# Proteome of human DU145 and LNCaP prostate cancer cells with and without the deoxyhypusine synthase inhibitor GC7 (rows 1–150 of 2409)

Two human prostate cancer cell lines were profiled: androgen-sensitive LNCaP and androgen-independent DU145. Each was left untreated or treated with GC7, an inhibitor of deoxyhypusine synthase. This enzyme carries out the first step of hypusination, the modification that activates the translation factor eIF5A. Hypusinated eIF5A helps ribosomes through difficult sequences and has been linked to mitochondrial metabolism and tumour growth in prostate cancer.

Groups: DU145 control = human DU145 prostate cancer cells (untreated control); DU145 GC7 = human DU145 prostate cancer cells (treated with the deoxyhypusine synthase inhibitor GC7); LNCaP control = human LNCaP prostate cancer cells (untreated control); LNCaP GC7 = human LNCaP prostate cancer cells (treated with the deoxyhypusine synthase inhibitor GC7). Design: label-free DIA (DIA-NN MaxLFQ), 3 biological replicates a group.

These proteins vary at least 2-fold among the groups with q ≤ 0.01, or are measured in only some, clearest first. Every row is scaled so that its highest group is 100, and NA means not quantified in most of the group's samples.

ANXA2 (Annexin A2): DU145 control = 90, DU145 GC7 = 100, LNCaP control = <1, LNCaP GC7 = <1; VIM (Vimentin): DU145 control = 93, DU145 GC7 = 100, LNCaP control = <1, LNCaP GC7 = <1; RPL22 (Large ribosomal subunit protein eL22): DU145 control = 100, DU145 GC7 = 96, LNCaP control = <1, LNCaP GC7 = <1; MAOA (Amine oxidase [flavin-containing] A): DU145 control = <1, DU145 GC7 = <1, LNCaP control = 97, LNCaP GC7 = 100; ITGA3 (Integrin alpha-3): DU145 control = 80, DU145 GC7 = 100, LNCaP control = NA, LNCaP GC7 = <1; NCEH1 (Neutral cholesterol ester hydrolase 1): DU145 control = 100, DU145 GC7 = 100, LNCaP control = 2, LNCaP GC7 = 2; CAPN2 (Calpain-2 catalytic subunit): DU145 control = 93, DU145 GC7 = 100, LNCaP control = 2, LNCaP GC7 = 2; FSCN1 (Fascin): DU145 control = 98, DU145 GC7 = 100, LNCaP control = 2, LNCaP GC7 = 2; DPYSL3 (Dihydropyrimidinase-related protein 3): DU145 control = 91, DU145 GC7 = 100, LNCaP control = 1, LNCaP GC7 = <1; KRT19 (Keratin, type I cytoskeletal 19): DU145 control = 95, DU145 GC7 = 100, LNCaP control = <1, LNCaP GC7 = <1; HLA-B (HLA class I histocompatibility antigen, B alpha chain): DU145 control = 99, DU145 GC7 = 100, LNCaP control = NA, LNCaP GC7 = 1; STEAP2 (Metalloreductase STEAP2): DU145 control = 3, DU145 GC7 = 3, LNCaP control = 98, LNCaP GC7 = 100.
RBMS2 (RNA-binding motif, single-stranded-interacting protein 2): DU145 control = 88, DU145 GC7 = 100, LNCaP control = 3, LNCaP GC7 = 2; EPHA2 (Ephrin type-A receptor 2): DU145 control = 75, DU145 GC7 = 100, LNCaP control = 2, LNCaP GC7 = 3; HLA-A (HLA class I histocompatibility antigen, A alpha chain): DU145 control = 87, DU145 GC7 = 100, LNCaP control = 3, LNCaP GC7 = 3; EFHD2 (EF-hand domain-containing protein D2): DU145 control = 96, DU145 GC7 = 100, LNCaP control = 5, LNCaP GC7 = 5; ARG2 (Arginase-2, mitochondrial): DU145 control = NA, DU145 GC7 = 1, LNCaP control = 80, LNCaP GC7 = 100; ALDH6A1 (Methylmalonate-semialdehyde/malonate-semialdehyde dehydrogenase [acylating], mitochondrial): DU145 control = 1, DU145 GC7 = NA, LNCaP control = 100, LNCaP GC7 = 78; PCK2 (Phosphoenolpyruvate carboxykinase [GTP], mitochondrial): DU145 control = 4, DU145 GC7 = 5, LNCaP control = 100, LNCaP GC7 = 95; PYGL (Glycogen phosphorylase, liver form): DU145 control = 82, DU145 GC7 = 100, LNCaP control = 2, LNCaP GC7 = <1; LIMCH1 (LIM and calponin homology domains-containing protein 1): DU145 control = 4, DU145 GC7 = 5, LNCaP control = 100, LNCaP GC7 = 97; LAD1 (Ladinin-1): DU145 control = 4, DU145 GC7 = 4, LNCaP control = 100, LNCaP GC7 = 97; ASS1 (Argininosuccinate synthase): DU145 control = 4, DU145 GC7 = 4, LNCaP control = 92, LNCaP GC7 = 100; DBT (Lipoamide acyltransferase component of branched-chain alpha-keto acid dehydrogenase complex, mitochondrial): DU145 control = 6, DU145 GC7 = 4, LNCaP control = 100, LNCaP GC7 = 93.
MSN (Moesin): DU145 control = 100, DU145 GC7 = 97, LNCaP control = 6, LNCaP GC7 = 6; DPYSL2 (Dihydropyrimidinase-related protein 2): DU145 control = 92, DU145 GC7 = 100, LNCaP control = 5, LNCaP GC7 = 6; GLS (Glutaminase kidney isoform, mitochondrial): DU145 control = 100, DU145 GC7 = 84, LNCaP control = 5, LNCaP GC7 = 3; RPL22L1 (Ribosomal protein eL22-like): DU145 control = 4, DU145 GC7 = 3, LNCaP control = 100, LNCaP GC7 = 96; PSMD5 (26S proteasome non-ATPase regulatory subunit 5): DU145 control = 98, DU145 GC7 = 100, LNCaP control = 6, LNCaP GC7 = 6; HEBP2 (Heme-binding protein 2): DU145 control = 6, DU145 GC7 = 7, LNCaP control = 96, LNCaP GC7 = 100; MYO6 (Unconventional myosin-VI): DU145 control = 4, DU145 GC7 = 4, LNCaP control = 100, LNCaP GC7 = 97; LCP1 (Plastin-2): DU145 control = NA, DU145 GC7 = 2, LNCaP control = 95, LNCaP GC7 = 100; CNDP2 (Cytosolic non-specific dipeptidase): DU145 control = 8, DU145 GC7 = 9, LNCaP control = 98, LNCaP GC7 = 100; TRIP10 (Cdc42-interacting protein 4): DU145 control = 95, DU145 GC7 = 100, LNCaP control = 4, LNCaP GC7 = 4; OAT (Ornithine aminotransferase, mitochondrial): DU145 control = 100, DU145 GC7 = 95, LNCaP control = 5, LNCaP GC7 = 6; ABCD1 (ATP-binding cassette sub-family D member 1): DU145 control = 2, DU145 GC7 = 5, LNCaP control = 93, LNCaP GC7 = 100.
GNAI2 (Guanine nucleotide-binding protein G(i) subunit alpha-2): DU145 control = 99, DU145 GC7 = 100, LNCaP control = 6, LNCaP GC7 = 7; HLA-H/HLA-A/HLA-C (Putative HLA class I histocompatibility antigen, alpha chain H): DU145 control = 100, DU145 GC7 = 81, LNCaP control = 5, LNCaP GC7 = 6; EPPK1 (Epiplakin): DU145 control = 3, DU145 GC7 = 4, LNCaP control = 99, LNCaP GC7 = 100; DCXR (L-xylulose reductase): DU145 control = 7, DU145 GC7 = 7, LNCaP control = 99, LNCaP GC7 = 100; GNA11 (Guanine nucleotide-binding protein subunit alpha-11): DU145 control = 100, DU145 GC7 = 97, LNCaP control = 5, LNCaP GC7 = 7; BAG2 (BAG family molecular chaperone regulator 2): DU145 control = 100, DU145 GC7 = 93, LNCaP control = 6, LNCaP GC7 = 6; ENDOD1 (Endonuclease domain-containing 1 protein): DU145 control = 8, DU145 GC7 = 8, LNCaP control = 94, LNCaP GC7 = 100; SEMA4B (Semaphorin-4B): DU145 control = 100, DU145 GC7 = 99, LNCaP control = 5, LNCaP GC7 = 4; FECH (Ferrochelatase, mitochondrial): DU145 control = 10, DU145 GC7 = 7, LNCaP control = 100, LNCaP GC7 = 87; ACSL1 (Long-chain-fatty-acid--CoA ligase 1): DU145 control = 8, DU145 GC7 = 7, LNCaP control = 92, LNCaP GC7 = 100; FN1 (Fibronectin): DU145 control = 5, DU145 GC7 = 8, LNCaP control = 100, LNCaP GC7 = 95; GCDH (Glutaryl-CoA dehydrogenase, mitochondrial): DU145 control = 11, DU145 GC7 = 8, LNCaP control = 100, LNCaP GC7 = 90.
SLC44A2 (Choline transporter-like protein 2): DU145 control = 8, DU145 GC7 = 7, LNCaP control = 100, LNCaP GC7 = 95; EHD1 (EH domain-containing protein 1): DU145 control = 90, DU145 GC7 = 100, LNCaP control = 8, LNCaP GC7 = 8; NT5DC2 (5'-nucleotidase domain-containing protein 2): DU145 control = 8, DU145 GC7 = 4, LNCaP control = 100, LNCaP GC7 = 82; AHNAK (Neuroblast differentiation-associated protein AHNAK): DU145 control = 82, DU145 GC7 = 100, LNCaP control = 7, LNCaP GC7 = 7; GSN (Gelsolin): DU145 control = 100, DU145 GC7 = 99, LNCaP control = 8, LNCaP GC7 = 9; PPIC (Peptidyl-prolyl cis-trans isomerase C): DU145 control = 91, DU145 GC7 = 100, LNCaP control = NA, LNCaP GC7 = 4; ACAA1 (3-ketoacyl-CoA thiolase, peroxisomal): DU145 control = 9, DU145 GC7 = 9, LNCaP control = 91, LNCaP GC7 = 100; GPX4 (Phospholipid hydroperoxide glutathione peroxidase GPX4): DU145 control = 7, DU145 GC7 = 9, LNCaP control = 100, LNCaP GC7 = 98; ACADSB (Short/branched chain specific acyl-CoA dehydrogenase, mitochondrial): DU145 control = 11, DU145 GC7 = 9, LNCaP control = 97, LNCaP GC7 = 100; GPT2 (Alanine aminotransferase 2): DU145 control = 9, DU145 GC7 = 12, LNCaP control = 100, LNCaP GC7 = 91; MRPL38 (Large ribosomal subunit protein mL38): DU145 control = 47, DU145 GC7 = 2, LNCaP control = 100, LNCaP GC7 = 27; DNAJB4 (DnaJ homolog subfamily B member 4): DU145 control = 100, DU145 GC7 = 81, LNCaP control = 7, LNCaP GC7 = 8.
HP1BP3 (Heterochromatin protein 1-binding protein 3): DU145 control = 85, DU145 GC7 = 100, LNCaP control = 10, LNCaP GC7 = 10; TMX1 (Thioredoxin-related transmembrane protein 1): DU145 control = 91, DU145 GC7 = 100, LNCaP control = 10, LNCaP GC7 = 11; HPCAL1 (Hippocalcin-like protein 1): DU145 control = 86, DU145 GC7 = 100, LNCaP control = 9, LNCaP GC7 = 9; CYB5A (Cytochrome b5): DU145 control = 9, DU145 GC7 = 8, LNCaP control = 94, LNCaP GC7 = 100; HSD17B11 (Estradiol 17-beta-dehydrogenase 11): DU145 control = 95, DU145 GC7 = 100, LNCaP control = 9, LNCaP GC7 = 10; ECHDC1 (Ethylmalonyl-CoA decarboxylase): DU145 control = 100, DU145 GC7 = 97, LNCaP control = 7, LNCaP GC7 = 7; DHRS7 (Dehydrogenase/reductase SDR family member 7): DU145 control = 10, DU145 GC7 = 13, LNCaP control = 93, LNCaP GC7 = 100; SNX5 (Sorting nexin-5): DU145 control = 4, DU145 GC7 = 10, LNCaP control = 96, LNCaP GC7 = 100; LUZP1 (Leucine zipper protein 1): DU145 control = 88, DU145 GC7 = 100, LNCaP control = 9, LNCaP GC7 = 9; FOSL2 (Fos-related antigen 2): DU145 control = 100, DU145 GC7 = 92, LNCaP control = NA, LNCaP GC7 = 3; CPT2 (Carnitine O-palmitoyltransferase 2, mitochondrial): DU145 control = 14, DU145 GC7 = 11, LNCaP control = 100, LNCaP GC7 = 92; ITGA2 (Integrin alpha-2): DU145 control = 84, DU145 GC7 = 100, LNCaP control = 9, LNCaP GC7 = 10.
NXN (Nucleoredoxin): DU145 control = 100, DU145 GC7 = 95, LNCaP control = 11, LNCaP GC7 = 12; MARCKSL1 (MARCKS-related protein): DU145 control = 6, DU145 GC7 = 6, LNCaP control = 79, LNCaP GC7 = 100; EPB41L2 (Band 4.1-like protein 2): DU145 control = 90, DU145 GC7 = 100, LNCaP control = 11, LNCaP GC7 = 9; ASMTL (Probable bifunctional dTTP/UTP pyrophosphatase/methyltransferase protein): DU145 control = 9, DU145 GC7 = 10, LNCaP control = 96, LNCaP GC7 = 100; ANP32E (Acidic leucine-rich nuclear phosphoprotein 32 family member E): DU145 control = 98, DU145 GC7 = 100, LNCaP control = 12, LNCaP GC7 = 13; ABHD11 (sn-1-specific diacylglycerol lipase ABHD11): DU145 control = 16, DU145 GC7 = 10, LNCaP control = 100, LNCaP GC7 = 98; NEDD4 (E3 ubiquitin-protein ligase NEDD4): DU145 control = 88, DU145 GC7 = 100, LNCaP control = 9, LNCaP GC7 = 8; ARVCF (Splicing regulator ARVCF): DU145 control = 7, DU145 GC7 = 5, LNCaP control = 100, LNCaP GC7 = 100; SQSTM1 (Sequestosome-1): DU145 control = 79, DU145 GC7 = 100, LNCaP control = 9, LNCaP GC7 = 10; IGF2R (Cation-independent mannose-6-phosphate receptor): DU145 control = 10, DU145 GC7 = 12, LNCaP control = 99, LNCaP GC7 = 100; SQOR (Sulfide:quinone oxidoreductase, mitochondrial): DU145 control = 100, DU145 GC7 = 87, LNCaP control = 12, LNCaP GC7 = 13; CFL2 (Cofilin-2): DU145 control = 100, DU145 GC7 = 93, LNCaP control = 11, LNCaP GC7 = 11.
ARHGEF1 (Rho guanine nucleotide exchange factor 1): DU145 control = 85, DU145 GC7 = 100, LNCaP control = 12, LNCaP GC7 = 12; SEPTIN10 (Septin-10): DU145 control = 98, DU145 GC7 = 100, LNCaP control = 9, LNCaP GC7 = 8; GCLC (Glutamate--cysteine ligase catalytic subunit): DU145 control = 81, DU145 GC7 = 100, LNCaP control = 11, LNCaP GC7 = 12; IKBIP (Inhibitor of nuclear factor kappa-B kinase-interacting protein): DU145 control = 100, DU145 GC7 = 97, LNCaP control = 10, LNCaP GC7 = 8; ERAP1 (Endoplasmic reticulum aminopeptidase 1): DU145 control = 87, DU145 GC7 = 100, LNCaP control = 11, LNCaP GC7 = 11; SORD (Sorbitol dehydrogenase): DU145 control = 14, DU145 GC7 = 14, LNCaP control = 98, LNCaP GC7 = 100; CYB561 (Transmembrane ascorbate-dependent reductase CYB561): DU145 control = 5, DU145 GC7 = 9, LNCaP control = 100, LNCaP GC7 = 100; CKMT1A (Creatine kinase U-type, mitochondrial): DU145 control = 7, DU145 GC7 = 6, LNCaP control = 89, LNCaP GC7 = 100; MAP1B (Microtubule-associated protein 1B): DU145 control = 11, DU145 GC7 = 20, LNCaP control = 92, LNCaP GC7 = 100; PDLIM7 (PDZ and LIM domain protein 7): DU145 control = 88, DU145 GC7 = 100, LNCaP control = 8, LNCaP GC7 = 10; HSPB1 (Heat shock protein beta-1): DU145 control = 12, DU145 GC7 = 10, LNCaP control = 91, LNCaP GC7 = 100; FAM210B (Protein FAM210B, mitochondrial): DU145 control = 7, DU145 GC7 = 10, LNCaP control = 85, LNCaP GC7 = 100.
MTARC1 (Mitochondrial amidoxime-reducing component 1): DU145 control = 7, DU145 GC7 = NA, LNCaP control = 100, LNCaP GC7 = 94; STEAP1B/STEAP1 (STEAP family member 1B): DU145 control = 6, DU145 GC7 = 6, LNCaP control = 100, LNCaP GC7 = 100; COTL1 (Coactosin-like protein): DU145 control = 88, DU145 GC7 = 100, LNCaP control = 13, LNCaP GC7 = 13; HLA-C (HLA class I histocompatibility antigen, C alpha chain): DU145 control = 98, DU145 GC7 = 100, LNCaP control = 7, LNCaP GC7 = 7; USP25 (Ubiquitin carboxyl-terminal hydrolase 25): DU145 control = 100, DU145 GC7 = 100, LNCaP control = 10, LNCaP GC7 = 12; MAP4K5 (Mitogen-activated protein kinase kinase kinase kinase 5): DU145 control = 100, DU145 GC7 = 99, LNCaP control = 10, LNCaP GC7 = 10; PDCD4 (Programmed cell death protein 4): DU145 control = 12, DU145 GC7 = 17, LNCaP control = 83, LNCaP GC7 = 100; PLPP1 (Phospholipid phosphatase 1): DU145 control = NA, DU145 GC7 = 5, LNCaP control = 100, LNCaP GC7 = 92; TUBB3 (Tubulin beta-3 chain): DU145 control = 100, DU145 GC7 = 96, LNCaP control = 10, LNCaP GC7 = 11; SLC25A10 (Mitochondrial dicarboxylate carrier): DU145 control = 12, DU145 GC7 = 12, LNCaP control = 97, LNCaP GC7 = 100; MRPL37 (Large ribosomal subunit protein mL37): DU145 control = 32, DU145 GC7 = 4, LNCaP control = 100, LNCaP GC7 = 29; TAGLN2 (Transgelin-2): DU145 control = 100, DU145 GC7 = 93, LNCaP control = 14, LNCaP GC7 = 15.
TJP2 (Tight junction protein 2): DU145 control = 98, DU145 GC7 = 100, LNCaP control = 14, LNCaP GC7 = 13; CEMIP2 (Cell surface hyaluronidase CEMIP2): DU145 control = 100, DU145 GC7 = 78, LNCaP control = 7, LNCaP GC7 = 12; METAP2 (Methionine aminopeptidase 2): DU145 control = 93, DU145 GC7 = 100, LNCaP control = 22, LNCaP GC7 = 12; PHGDH (D-3-phosphoglycerate dehydrogenase): DU145 control = 13, DU145 GC7 = 20, LNCaP control = 96, LNCaP GC7 = 100; PC (Pyruvate carboxylase, mitochondrial): DU145 control = 17, DU145 GC7 = 14, LNCaP control = 100, LNCaP GC7 = 96; QNG1 (Queuosine 5'-phosphate N-glycosylase/hydrolase): DU145 control = 91, DU145 GC7 = 100, LNCaP control = 14, LNCaP GC7 = 17; DHRS13 (Dehydrogenase/reductase SDR family member 13): DU145 control = NA, DU145 GC7 = 8, LNCaP control = 98, LNCaP GC7 = 100; COX17 (Cytochrome c oxidase copper chaperone): DU145 control = 11, DU145 GC7 = 12, LNCaP control = 94, LNCaP GC7 = 100; PLS3 (Plastin-3): DU145 control = 88, DU145 GC7 = 100, LNCaP control = 15, LNCaP GC7 = 15; TIMM13 (Mitochondrial import inner membrane translocase subunit Tim13): DU145 control = 13, DU145 GC7 = 12, LNCaP control = 82, LNCaP GC7 = 100; DLD (Dihydrolipoyl dehydrogenase, mitochondrial): DU145 control = 32, DU145 GC7 = 4, LNCaP control = 100, LNCaP GC7 = 79; NUDT8 (Mitochondrial coenzyme A diphosphatase NUDT8): DU145 control = 3, DU145 GC7 = NA, LNCaP control = 100, LNCaP GC7 = 79.
PDLIM2 (PDZ and LIM domain protein 2): DU145 control = 85, DU145 GC7 = 100, LNCaP control = 10, LNCaP GC7 = 9; TLE3 (Transducin-like enhancer protein 3): DU145 control = 14, DU145 GC7 = 13, LNCaP control = 97, LNCaP GC7 = 100; TAP2 (Antigen peptide transporter 2): DU145 control = 92, DU145 GC7 = 100, LNCaP control = 8, LNCaP GC7 = 14; PRKCD (Protein kinase C delta type): DU145 control = 17, DU145 GC7 = 16, LNCaP control = 100, LNCaP GC7 = 96; HPRT1 (Hypoxanthine-guanine phosphoribosyltransferase): DU145 control = 100, DU145 GC7 = 100, LNCaP control = 15, LNCaP GC7 = 15; ACADS (Short-chain specific acyl-CoA dehydrogenase, mitochondrial): DU145 control = 15, DU145 GC7 = 12, LNCaP control = 100, LNCaP GC7 = 90; B2M (Beta-2-microglobulin): DU145 control = 100, DU145 GC7 = 99, LNCaP control = 10, LNCaP GC7 = 10; CRYBG1 (Beta/gamma crystallin domain-containing protein 1): DU145 control = 85, DU145 GC7 = 100, LNCaP control = 11, LNCaP GC7 = 11; ERBIN (Erbin): DU145 control = 100, DU145 GC7 = 96, LNCaP control = 14, LNCaP GC7 = 13; SLC4A4 (Electrogenic sodium bicarbonate cotransporter 1): DU145 control = 10, DU145 GC7 = 8, LNCaP control = 96, LNCaP GC7 = 100; SWAP70 (Switch-associated protein 70): DU145 control = 91, DU145 GC7 = 100, LNCaP control = 15, LNCaP GC7 = 15; LMNA (Prelamin-A/C): DU145 control = 88, DU145 GC7 = 100, LNCaP control = 13, LNCaP GC7 = 14.
COQ8A (Atypical kinase COQ8A, mitochondrial): DU145 control = 9, DU145 GC7 = 8, LNCaP control = 95, LNCaP GC7 = 100; EPM2AIP1 (EPM2A-interacting protein 1): DU145 control = 16, DU145 GC7 = 12, LNCaP control = 96, LNCaP GC7 = 100; DPP7 (Dipeptidyl peptidase 2): DU145 control = 15, DU145 GC7 = 14, LNCaP control = 91, LNCaP GC7 = 100; CNN2 (Calponin-2): DU145 control = 100, DU145 GC7 = 85, LNCaP control = 14, LNCaP GC7 = 14; ARHGEF2 (Rho guanine nucleotide exchange factor 2): DU145 control = 62, DU145 GC7 = 100, LNCaP control = 10, LNCaP GC7 = 17; METTL26 (Methyltransferase-like 26): DU145 control = 9, DU145 GC7 = 14, LNCaP control = 91, LNCaP GC7 = 100; FERMT2 (Fermitin family homolog 2): DU145 control = 100, DU145 GC7 = 98, LNCaP control = 16, LNCaP GC7 = 18; CARS2 (Probable cysteine--tRNA ligase, mitochondrial): DU145 control = 17, DU145 GC7 = 12, LNCaP control = 96, LNCaP GC7 = 100; TRIM47 (E3 ubiquitin-protein ligase TRIM47): DU145 control = 92, DU145 GC7 = 100, LNCaP control = NA, LNCaP GC7 = 4; SLC39A1 (Zinc transporter ZIP1): DU145 control = 100, DU145 GC7 = 80, LNCaP control = NA, LNCaP GC7 = 7; ECE1 (Endothelin-converting enzyme 1): DU145 control = 92, DU145 GC7 = 100, LNCaP control = 8, LNCaP GC7 = 9; IDH2 (Isocitrate dehydrogenase [NADP], mitochondrial): DU145 control = 19, DU145 GC7 = 17, LNCaP control = 100, LNCaP GC7 = 99.
SLC2A1 (Solute carrier family 2, facilitated glucose transporter member 1): DU145 control = 83, DU145 GC7 = 100, LNCaP control = 11, LNCaP GC7 = 14; CAT (Catalase): DU145 control = 18, DU145 GC7 = 16, LNCaP control = 94, LNCaP GC7 = 100; MSH6 (DNA mismatch repair protein Msh6): DU145 control = 100, DU145 GC7 = 90, LNCaP control = 9, LNCaP GC7 = 10; THUMPD1 (THUMP domain-containing protein 1): DU145 control = 15, DU145 GC7 = 11, LNCaP control = 95, LNCaP GC7 = 100; ITGB1 (Integrin beta-1): DU145 control = 83, DU145 GC7 = 100, LNCaP control = 18, LNCaP GC7 = 17; SIRT2 (NAD-dependent protein deacetylase sirtuin-2): DU145 control = 13, DU145 GC7 = 11, LNCaP control = 91, LNCaP GC7 = 100.

The largest contrasts separate the two cell lines, not treatment from control. Vimentin, annexin A2, HLA class I chains and keratin 19 are high in DU145 and barely detected in LNCaP. The androgen-responsive metalloreductase STEAP2, monoamine oxidase A, argininosuccinate synthase and arginase-2 are concentrated in LNCaP. Differences due to GC7 within each line are smaller, and are best judged by comparing treated and untreated cells of the same line.